Phosphosite dynamics after EGF stimulation in parental, estrogen-deprived and tamoxifen-resistant human MCF7 cells (rows 1–119 of 3832)

Parental MCF7 breast cancer cells and two endocrine-resistant derivatives were serum-starved for 24 h and stimulated with 5 nM EGF for 2 to 120 min. The derivatives are long-term estrogen-deprived (LTED) cells, modelling aromatase-inhibitor resistance, and tamoxifen-resistant (TAMR) cells. Phosphopeptides were enriched from whole-cell digests by iron IMAC. This captures rapid kinase signalling downstream of EGFR, including the ERK cascade and the RAC–PAK1 axis.

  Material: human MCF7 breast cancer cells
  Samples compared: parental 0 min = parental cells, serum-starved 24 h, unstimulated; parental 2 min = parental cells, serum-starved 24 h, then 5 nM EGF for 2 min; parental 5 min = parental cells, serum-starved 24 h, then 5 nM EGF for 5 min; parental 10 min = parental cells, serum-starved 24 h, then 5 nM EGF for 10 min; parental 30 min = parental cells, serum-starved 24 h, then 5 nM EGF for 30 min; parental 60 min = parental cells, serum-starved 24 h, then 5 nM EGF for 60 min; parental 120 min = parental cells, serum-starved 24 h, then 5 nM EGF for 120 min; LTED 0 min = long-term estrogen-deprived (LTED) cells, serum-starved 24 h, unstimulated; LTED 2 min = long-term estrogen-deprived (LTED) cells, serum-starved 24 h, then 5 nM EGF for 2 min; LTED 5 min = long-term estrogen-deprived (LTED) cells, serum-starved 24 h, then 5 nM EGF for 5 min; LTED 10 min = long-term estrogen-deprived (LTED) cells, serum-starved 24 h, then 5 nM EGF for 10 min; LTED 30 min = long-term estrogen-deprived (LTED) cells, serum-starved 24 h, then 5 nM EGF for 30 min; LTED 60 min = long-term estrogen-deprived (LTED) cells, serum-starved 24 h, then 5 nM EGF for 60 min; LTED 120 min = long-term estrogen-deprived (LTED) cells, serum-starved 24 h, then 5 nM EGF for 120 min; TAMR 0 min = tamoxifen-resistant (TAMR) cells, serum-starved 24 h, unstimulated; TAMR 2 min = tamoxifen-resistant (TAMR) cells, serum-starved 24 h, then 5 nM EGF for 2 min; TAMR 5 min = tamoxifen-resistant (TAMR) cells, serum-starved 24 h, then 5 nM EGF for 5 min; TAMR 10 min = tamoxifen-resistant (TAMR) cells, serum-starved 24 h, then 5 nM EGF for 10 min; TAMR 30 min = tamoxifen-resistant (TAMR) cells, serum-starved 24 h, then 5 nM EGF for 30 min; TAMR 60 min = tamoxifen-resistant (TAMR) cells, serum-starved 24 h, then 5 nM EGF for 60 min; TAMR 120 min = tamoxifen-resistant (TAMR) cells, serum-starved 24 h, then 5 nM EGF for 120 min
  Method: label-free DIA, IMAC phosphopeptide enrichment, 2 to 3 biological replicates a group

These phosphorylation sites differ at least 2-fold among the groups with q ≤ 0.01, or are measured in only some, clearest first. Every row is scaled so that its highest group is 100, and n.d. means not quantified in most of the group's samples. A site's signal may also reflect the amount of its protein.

gene name,site,accession,description,parental 0 min,parental 2 min,parental 5 min,parental 10 min,parental 30 min,parental 60 min,parental 120 min,LTED 0 min,LTED 2 min,LTED 5 min,LTED 10 min,LTED 30 min,LTED 60 min,LTED 120 min,TAMR 0 min,TAMR 2 min,TAMR 5 min,TAMR 10 min,TAMR 30 min,TAMR 60 min,TAMR 120 min
AHNAK,S135,Q09666,Neuroblast differentiation-associated protein AHNAK,4,8,73,100,30,13,6,6,12,41,65,43,24,11,<1,2,12,19,11,7,2
VPS26B,S304,Q4G0F5,Vacuolar protein sorting-associated protein 26B,2,n.d.,n.d.,3,2,1,<1,6,3,4,8,9,9,5,52,95,100,75,76,62,43
NELFA,T277,Q9H3P2,Negative elongation factor A,<1,<1,24,21,1,<1,1,3,8,64,71,22,8,3,10,48,100,90,43,21,9
USP8,T577,P40818,Ubiquitin carboxyl-terminal hydrolase 8,5,7,6,6,6,5,6,95,97,96,100,93,94,85,2,2,2,3,2,2,2
MAP2K1,S222,Q02750,Dual specificity mitogen-activated protein kinase kinase 1,<1,21,37,4,1,1,<1,2,65,100,28,9,8,3,1,26,78,49,10,7,3
DCLK1,S32,O15075,Serine/threonine-protein kinase DCLK1,29,29,26,28,31,30,31,89,100,96,97,84,77,94,2,2,2,3,2,2,2
SRGAP1,S906,Q7Z6B7,SLIT-ROBO Rho GTPase-activating protein 1,89,85,62,67,84,93,100,53,55,48,42,38,43,49,2,1,n.d.,1,1,2,2
ARHGAP29,S949,Q52LW3,Rho GTPase-activating protein 29,6,5,6,6,6,6,6,87,76,94,100,63,83,91,2,2,2,3,2,n.d.,2
DDI2,S194,Q5TDH0,Protein DDI1 homolog 2,1,2,42,33,6,4,2,3,10,61,85,33,22,7,2,18,77,100,33,19,5
MAPK3,T207,P27361,Mitogen-activated protein kinase 3,<1,21,58,15,4,2,1,3,63,100,81,39,20,6,<1,46,94,67,25,16,8
MAPK3,T202,P27361,Mitogen-activated protein kinase 3,<1,24,58,15,4,2,1,3,63,100,81,39,20,6,<1,49,94,67,25,16,9
MRTFB,S66,Q9ULH7,Myocardin-related transcription factor B,n.d.,37,96,39,3,<1,<1,3,74,100,89,41,28,5,1,53,95,58,30,15,7
NUP153,S614,P49790,Nuclear pore complex protein Nup153,<1,3,78,68,4,<1,<1,<1,15,91,100,36,14,1,<1,24,76,75,30,4,<1
ARPP19,S23,P56211,cAMP-regulated phosphoprotein 19,3,3,3,2,3,3,3,70,92,58,100,64,62,87,3,2,2,2,1,1,1
MAPK1,T190,P28482,Mitogen-activated protein kinase 1,<1,30,60,15,4,2,1,4,66,100,76,36,22,7,1,48,83,59,27,21,10
USP8,S452,P40818,Ubiquitin carboxyl-terminal hydrolase 8,<1,<1,2,2,<1,<1,n.d.,23,25,62,100,84,58,25,<1,2,2,3,2,<1,<1
C1orf226,S18,A1L170,Uncharacterized protein C1orf226,100,72,64,63,68,83,95,18,16,14,12,19,12,17,5,4,4,2,4,3,4
MAPK1,T185,P28482,Mitogen-activated protein kinase 1,<1,30,60,15,4,2,1,4,69,100,76,36,22,7,1,49,83,59,27,21,10
PNN,S66,Q9H307,Pinin,4,4,12,18,4,3,3,2,2,4,8,4,3,2,55,94,100,84,44,34,28
NPY1R,S368,P25929,Neuropeptide Y receptor type 1,90,96,76,95,100,61,71,n.d.,n.d.,n.d.,n.d.,n.d.,n.d.,n.d.,1,1,1,<1,1,2,2
FBXW11,S65,Q9UKB1,F-box/WD repeat-containing protein 11,27,n.d.,29,n.d.,n.d.,n.d.,n.d.,100,90,76,68,77,62,83,n.d.,<1,n.d.,n.d.,n.d.,n.d.,n.d.
SLC9A1,S703,P19634,Sodium/hydrogen exchanger 1,3,4,37,37,8,4,3,11,29,100,86,54,38,18,9,37,93,74,45,26,15
HSPB1,S15,P04792,Heat shock protein beta-1,6,7,9,13,9,6,4,3,2,3,3,4,2,2,44,100,97,66,64,39,27
CASP2,S157,P42575,Caspase-2,2,3,8,25,2,2,2,6,7,50,100,25,10,5,n.d.,15,33,51,22,7,3
GOLIM4,S364,O00461,Golgi integral membrane protein 4,3,2,2,2,2,2,2,100,85,72,74,76,81,79,67,54,50,59,53,59,74
GOLM1,S187,Q8NBJ4,Golgi membrane protein 1,4,4,4,3,4,4,4,4,3,4,4,3,5,4,68,79,96,55,96,80,100
DUSP16,S501,Q9BY84,Dual specificity protein phosphatase 16,n.d.,6,17,13,5,3,3,24,66,84,100,68,58,42,5,20,44,37,26,14,11
SIPA1L2,S1478,Q9P2F8,Signal-induced proliferation-associated 1-like protein 2,21,20,21,25,30,30,21,77,79,72,91,87,100,96,n.d.,1,n.d.,2,n.d.,n.d.,2
DMXL2,S473,Q8TDJ6,DmX-like protein 2,6,4,4,11,11,13,12,99,92,90,100,70,87,96,2,1,2,<1,2,2,2
TIAM1,S726,Q13009,Rho guanine nucleotide exchange factor TIAM1,79,62,41,55,78,86,93,88,56,31,38,55,57,100,14,2,n.d.,6,8,8,14
USP8,S718,P40818,Ubiquitin carboxyl-terminal hydrolase 8,5,5,5,5,5,5,5,87,84,86,82,91,89,100,4,4,4,4,4,4,5
LEO1,S66,Q8WVC0,RNA polymerase-associated protein LEO1,5,5,4,4,5,5,5,100,89,98,89,90,83,91,4,5,5,4,4,4,4
MARCKS,S167,P29966,Myristoylated alanine-rich C-kinase substrate,10,12,11,13,13,13,10,72,86,65,100,74,66,83,3,4,3,2,2,2,<1
CANX,S564,P27824,Calnexin,13,2,7,9,7,9,10,31,25,27,18,23,19,20,73,80,63,79,72,76,100
DCLK1,S2,O15075,Serine/threonine-protein kinase DCLK1,8,11,10,8,12,12,10,82,84,84,84,92,96,100,n.d.,2,n.d.,n.d.,n.d.,1,n.d.
HSPB8,T87,Q9UJY1,Heat shock protein beta-8,37,39,74,100,39,31,31,n.d.,1,2,3,3,2,1,<1,1,5,3,2,n.d.,1
SIPA1L2,S1244,Q9P2F8,Signal-induced proliferation-associated 1-like protein 2,28,24,27,29,36,31,38,79,77,77,77,89,88,100,n.d.,n.d.,n.d.,2,n.d.,2,n.d.
TCEA3,S115,O75764,Transcription elongation factor A protein 3,92,88,91,89,100,90,89,n.d.,n.d.,n.d.,3,n.d.,2,n.d.,57,51,53,67,56,70,70
THRAP3,S444,Q9Y2W1,Thyroid hormone receptor-associated protein 3,<1,2,19,39,15,2,3,1,2,17,44,49,27,14,9,46,70,95,100,59,24
NOP2,S58,P46087,28S rRNA (cytosine(4447)-C(5))-methyltransferase,n.d.,n.d.,<1,11,<1,<1,<1,n.d.,n.d.,<1,8,<1,n.d.,n.d.,24,55,88,100,77,35,19
TNS3,S776,Q68CZ2,Tensin-3,4,5,7,7,5,4,4,15,22,28,28,21,23,21,47,65,100,86,66,60,42
RPS6KA1,S380,Q15418,Ribosomal protein S6 kinase alpha-1,<1,6,30,6,1,1,<1,11,34,89,68,30,22,13,2,37,100,87,28,18,9
PHIP,S1315,Q8WWQ0,PH-interacting protein,n.d.,n.d.,2,16,13,10,4,4,5,12,38,58,48,26,14,37,50,55,100,96,54
CD44,S706,P16070,CD44 antigen,78,56,75,66,67,71,84,88,93,77,83,97,100,81,6,6,2,7,10,8,10
SHTN1,S101,A0MZ66,Shootin-1,3,8,8,3,3,4,3,18,70,100,43,33,29,17,12,51,90,37,25,18,12
PLXDC2,S506,Q6UX71,Plexin domain-containing protein 2,100,79,61,65,67,93,93,52,41,43,35,38,35,44,8,10,11,6,5,4,6
AHNAK,S5099,Q09666,Neuroblast differentiation-associated protein AHNAK,7,15,100,53,11,11,8,10,14,31,40,18,16,8,2,3,6,4,3,3,2
PLCD3,S496,Q8N3E9,"1-phosphatidylinositol 4,5-bisphosphate phosphodiesterase delta-3",82,98,92,77,90,100,89,6,6,7,6,6,6,5,10,10,9,8,9,9,10
AMPD2,S136,Q01433,AMP deaminase 2,9,6,9,9,9,9,10,5,n.d.,5,4,4,<1,4,100,96,58,75,70,82,88
SORBS3,S606,O60504,Vinexin,n.d.,4,13,13,8,4,3,12,18,42,100,67,52,20,n.d.,3,6,10,7,n.d.,<1
CELSR2,S2648,Q9HCU4,Cadherin EGF LAG seven-pass G-type receptor 2,61,81,68,61,80,100,79,1,n.d.,1,n.d.,2,1,n.d.,4,3,3,5,5,5,6
KIF1A,S1370,Q12756,Kinesin-like protein KIF1A,n.d.,2,2,n.d.,4,3,n.d.,99,97,66,91,92,100,82,20,17,13,8,14,14,13
SCD,S198,O00767,Stearoyl-CoA desaturase,18,22,15,17,28,7,35,88,94,81,75,90,84,100,1,2,4,1,1,3,3
BZW1,S391,Q7L1Q6,eIF5-mimic protein 2,10,7,7,9,6,9,13,69,57,56,81,74,100,85,52,50,62,54,59,63,58
MARCKS,S170,P29966,Myristoylated alanine-rich C-kinase substrate,14,11,8,12,9,11,13,100,89,81,59,77,72,52,5,7,6,3,3,3,2
TRPM7,S1504,Q96QT4,Transient receptor potential cation channel subfamily M member 7,8,2,2,5,9,7,4,63,65,99,100,71,98,83,n.d.,1,6,1,1,2,<1
ZHX1,S202,Q9UKY1,Zinc fingers and homeoboxes protein 1,2,2,2,11,8,6,2,10,10,12,36,41,34,22,26,54,66,47,95,100,44
AHNAK,S3426,Q09666,Neuroblast differentiation-associated protein AHNAK,5,28,100,33,6,5,4,4,9,27,33,7,4,5,<1,3,5,8,4,2,<1
AHNAK,S511,Q09666,Neuroblast differentiation-associated protein AHNAK,26,35,85,100,49,35,24,17,37,64,72,48,44,21,4,4,9,8,5,5,2
PAK1,S144,Q13153,Serine/threonine-protein kinase PAK 1,7,6,6,9,7,8,8,91,91,100,92,94,91,89,n.d.,4,5,4,3,n.d.,n.d.
RALGPS2,S329,Q86X27,Ras-specific guanine nucleotide-releasing factor RalGPS2,67,90,77,76,100,79,84,55,58,58,53,63,53,60,9,3,9,5,8,10,12
RPS6KA3,S386,P51812,Ribosomal protein S6 kinase alpha-3,n.d.,30,100,20,4,1,<1,<1,15,33,27,11,8,<1,<1,20,39,33,15,7,1
CALU,S125,O43852,Calumenin,n.d.,n.d.,n.d.,n.d.,n.d.,n.d.,n.d.,77,78,76,87,74,76,100,n.d.,n.d.,1,2,2,2,2
FLNA,S2152,P21333,Filamin-A,10,9,9,10,11,11,11,78,69,79,93,91,100,99,39,42,56,69,65,81,65
BAD,S134,Q92934,Bcl2-associated agonist of cell death,n.d.,n.d.,2,3,3,n.d.,n.d.,22,20,19,22,16,21,16,100,71,61,88,81,92,88
PALLD,S893,Q8WX93,Palladin,3,4,25,50,30,16,5,4,4,21,38,40,25,10,5,21,70,100,92,72,31
TNKS1BP1,S836,Q9C0C2,182 kDa tankyrase-1-binding protein,24,24,20,24,25,16,14,9,6,6,4,9,4,3,61,100,80,80,89,66,35
ABCC4,S655,O15439,ATP-binding cassette sub-family C member 4,3,8,10,11,5,3,2,3,7,7,6,5,4,n.d.,31,83,100,96,69,51,40
RALGPS2,T326,Q86X27,Ras-specific guanine nucleotide-releasing factor RalGPS2,67,90,77,76,100,79,84,55,58,58,53,63,56,60,9,3,9,5,8,10,12
SGK3,S126 and/or S129,Q96BR1,Serine/threonine-protein kinase Sgk3,68,76,67,68,85,88,100,19,18,15,24,21,23,16,3,1,1,n.d.,n.d.,n.d.,n.d.
AHNAK,S177,Q09666,Neuroblast differentiation-associated protein AHNAK,79,90,94,84,100,91,77,38,44,42,47,56,52,43,10,7,9,9,10,8,6
PCLAF,S72,Q15004,PCNA-associated factor,50,57,39,52,45,53,72,100,86,75,84,81,66,87,7,10,9,6,7,6,10
DLG5,S264,Q8TDM6,Disks large homolog 5,100,88,73,80,77,85,96,20,15,9,14,15,12,20,9,6,6,7,8,6,7
SHTN1,S249,A0MZ66,Shootin-1,4,13,14,4,5,6,4,29,80,100,56,54,49,34,13,54,77,35,27,18,13
BAD,S99,Q92934,Bcl2-associated agonist of cell death,<1,1,2,4,n.d.,1,1,13,14,24,43,21,37,23,37,75,39,97,83,100,90
USP9X,T1591,Q93008,Ubiquitin carboxyl-terminal hydrolase 9X,n.d.,n.d.,31,7,n.d.,n.d.,n.d.,n.d.,n.d.,n.d.,18,100,n.d.,n.d.,n.d.,n.d.,n.d.,<1,n.d.,n.d.,n.d.
PGRMC2,S104,O15173,Membrane-associated progesterone receptor component 2,2,2,n.d.,n.d.,3,2,n.d.,9,8,8,7,5,5,5,94,100,57,80,72,83,66
CALU,S69,O43852,Calumenin,n.d.,n.d.,n.d.,n.d.,n.d.,n.d.,n.d.,85,90,90,79,90,88,100,6,6,6,5,6,7,7
POLR1F,S316,Q3B726,DNA-directed RNA polymerase I subunit RPA43,5,5,13,16,21,15,14,40,42,62,79,100,89,85,4,8,9,9,16,19,15
ERGIC3,S116,Q9Y282,Endoplasmic reticulum-Golgi intermediate compartment protein 3,7,6,6,6,6,n.d.,7,37,53,46,37,41,45,42,77,92,65,100,83,75,80
FAM83H,S914,Q6ZRV2,Protein FAM83H,100,99,87,84,91,95,95,76,72,69,69,68,67,76,15,11,12,12,13,14,18
FGFR4,S573,P22455,Fibroblast growth factor receptor 4,21,37,78,100,59,34,26,1,3,9,10,8,4,2,3,12,31,24,20,15,8
HMGB3,S98,O15347,High mobility group protein B3,6,5,6,7,6,8,6,98,97,90,92,100,99,91,64,47,57,60,66,47,62
NSF,S207,P46459,Vesicle-fusing ATPase,6,6,10,7,6,9,5,32,38,61,51,48,43,33,33,83,100,68,59,46,39
WASL,Y256,O00401,Actin nucleation-promoting factor WASL,93,99,82,73,100,80,83,45,39,40,42,39,37,47,10,8,9,9,9,9,10
MTMR10,S751,Q9NXD2,Myotubularin-related protein 10,8,9,8,9,8,9,9,71,87,73,92,86,100,91,26,23,31,29,34,30,31
ACACA,S80,Q13085,Acetyl-CoA carboxylase 1,10,14,13,13,8,9,9,58,82,100,85,55,50,63,81,92,99,97,67,84,72
DENND4C,S1613,Q5VZ89,DENN domain-containing protein 4C,7,7,8,8,9,9,6,15,15,18,18,17,21,15,91,89,79,87,100,92,92
PHLDB1,S324,Q86UU1,Pleckstrin homology-like domain family B member 1,97,95,87,92,96,97,100,23,26,27,24,25,26,28,8,7,5,8,8,8,9
IRS2,S560,Q9Y4H2,Insulin receptor substrate 2,20,31,27,30,37,39,35,70,36,65,80,87,73,100,4,4,5,5,5,7,8
NCBP1,S22,Q09161,Nuclear cap-binding protein subunit 1,4,5,22,48,51,24,10,8,8,25,49,59,48,20,5,29,58,62,100,76,42
ARFGEF3,S2061,Q5TH69,Brefeldin A-inhibited guanine nucleotide-exchange protein 3,28,35,29,19,31,37,33,90,100,68,56,66,73,98,35,10,6,12,17,26,36
TBX3,S456,O15119,T-box transcription factor TBX3,9,10,8,9,9,8,8,6,5,6,5,5,n.d.,5,86,95,95,69,83,69,100
ARHGAP35,S589,Q9NRY4,Rho GTPase-activating protein 35,n.d.,n.d.,15,32,1,n.d.,n.d.,n.d.,1,52,100,49,20,1,n.d.,7,44,61,34,10,n.d.
ADGRL2,S1430,O95490,Adhesion G protein-coupled receptor L2,100,95,81,84,89,85,83,3,n.d.,4,4,6,6,6,n.d.,n.d.,n.d.,n.d.,n.d.,n.d.,n.d.
SIPA1L2,S1461,Q9P2F8,Signal-induced proliferation-associated 1-like protein 2,15,18,34,34,24,20,16,42,76,98,100,89,84,59,n.d.,7,4,7,5,3,2
USP8,S392,P40818,Ubiquitin carboxyl-terminal hydrolase 8,5,5,5,5,5,5,4,82,94,83,84,88,100,91,n.d.,3,2,4,4,3,3
FAM193A,S642,P78312,Protein FAM193A,10,12,71,64,10,10,10,15,20,75,100,51,40,20,5,25,76,72,35,23,10
DMXL1,S574,Q9Y485,DmX-like protein 1,7,7,9,10,6,8,9,12,11,12,13,10,13,10,80,93,100,86,88,85,83
LARP1,S766,Q6PKG0,La-related protein 1,15,20,19,19,18,18,17,5,6,7,10,8,9,10,100,85,81,88,82,79,65
RABGAP1,S360,Q9Y3P9,Rab GTPase-activating protein 1,5,6,6,7,7,7,6,35,39,42,51,48,53,44,58,77,91,77,86,100,72
DMXL2,S326,Q8TDJ6,DmX-like protein 2,6,6,6,6,22,6,6,73,100,73,73,88,74,75,n.d.,n.d.,1,n.d.,n.d.,n.d.,n.d.
STMN1,S25,P16949,Stathmin,6,9,47,59,8,8,6,12,22,65,100,45,28,14,5,18,39,36,15,10,5
NELFE,S115,P18615,Negative elongation factor E,16,19,31,47,16,11,11,12,9,14,23,17,11,7,70,94,98,100,80,55,44
MAP2,S1653,P11137,Microtubule-associated protein 2,5,n.d.,8,6,8,7,6,69,74,88,95,100,87,75,n.d.,n.d.,n.d.,5,n.d.,5,3
TMEM40,S137,Q8WWA1,Transmembrane protein 40,29,25,31,23,28,26,26,95,100,88,90,97,82,94,7,7,6,n.d.,4,6,n.d.
NUCB2,S257,P80303,Nucleobindin-2,n.d.,n.d.,n.d.,n.d.,n.d.,n.d.,n.d.,100,82,81,96,79,95,92,2,n.d.,n.d.,n.d.,n.d.,2,2
TNS3,S1441,Q68CZ2,Tensin-3,14,10,12,13,11,11,7,45,43,43,38,40,41,38,100,96,100,85,88,93,83
GREB1,S1124,Q4ZG55,Protein GREB1,28,23,75,100,70,64,55,n.d.,n.d.,<1,<1,2,n.d.,n.d.,n.d.,n.d.,n.d.,n.d.,n.d.,n.d.,n.d.
PHLDA2,S42,Q53GA4,Pleckstrin homology-like domain family A member 2,29,20,24,25,24,32,34,56,53,44,39,42,47,100,n.d.,n.d.,n.d.,2,n.d.,3,13
S100A16,S2,Q96FQ6,Protein S100-A16,88,100,91,89,94,97,99,10,10,8,n.d.,10,10,10,21,16,19,14,14,17,16
GLCCI1,S223,Q86VQ1,Glucocorticoid-induced transcript 1 protein,14,14,15,16,12,13,13,76,93,87,100,84,87,88,18,17,18,19,17,19,18
ACLY,S455,P53396,ATP-citrate synthase,8,11,16,21,20,16,12,47,49,68,100,84,89,75,22,26,43,53,49,48,30
TRIO,S2631,O75962,Triple functional domain protein,n.d.,2,4,n.d.,n.d.,2,n.d.,5,6,10,12,12,11,n.d.,41,81,100,77,63,54,35
PLEKHA4,S559,Q9H4M7,Pleckstrin homology domain-containing family A member 4,97,93,86,91,100,95,96,2,n.d.,n.d.,n.d.,5,2,2,n.d.,n.d.,n.d.,n.d.,n.d.,n.d.,n.d.
ERBB2,S998,P04626,Receptor tyrosine-protein kinase erbB-2,2,7,41,21,4,3,n.d.,5,27,73,58,27,18,8,3,27,100,65,22,12,6
RIPK1,S320,Q13546,Receptor-interacting serine/threonine-protein kinase 1,5,7,24,8,4,4,3,3,5,9,11,4,5,2,40,100,86,75,31,21,22
SORBS3,S530,O60504,Vinexin,27,26,29,27,27,23,24,67,82,92,100,81,72,79,9,7,7,16,11,11,8
KIF1A,S1337,Q12756,Kinesin-like protein KIF1A,2,3,n.d.,n.d.,n.d.,n.d.,2,97,60,100,68,42,79,54,7,5,6,9,7,6,8

The activation-loop sites of ERK1 (MAPK3 T202) and ERK2 (MAPK1 T185) and MEK1 S222 rise within 2 min and peak at 5 min in all three lines. In parental cells they have largely returned to baseline by 30 min, whereas in LTED and TAMR cells they decline more slowly. HSPB1 S15 and pinin S66 are much higher in TAMR cells, already before stimulation, and rise further with EGF. Some line-specific sites, such as the several USP8 sites high in LTED, mirror differences in the amount of the protein itself rather than in its phosphorylation.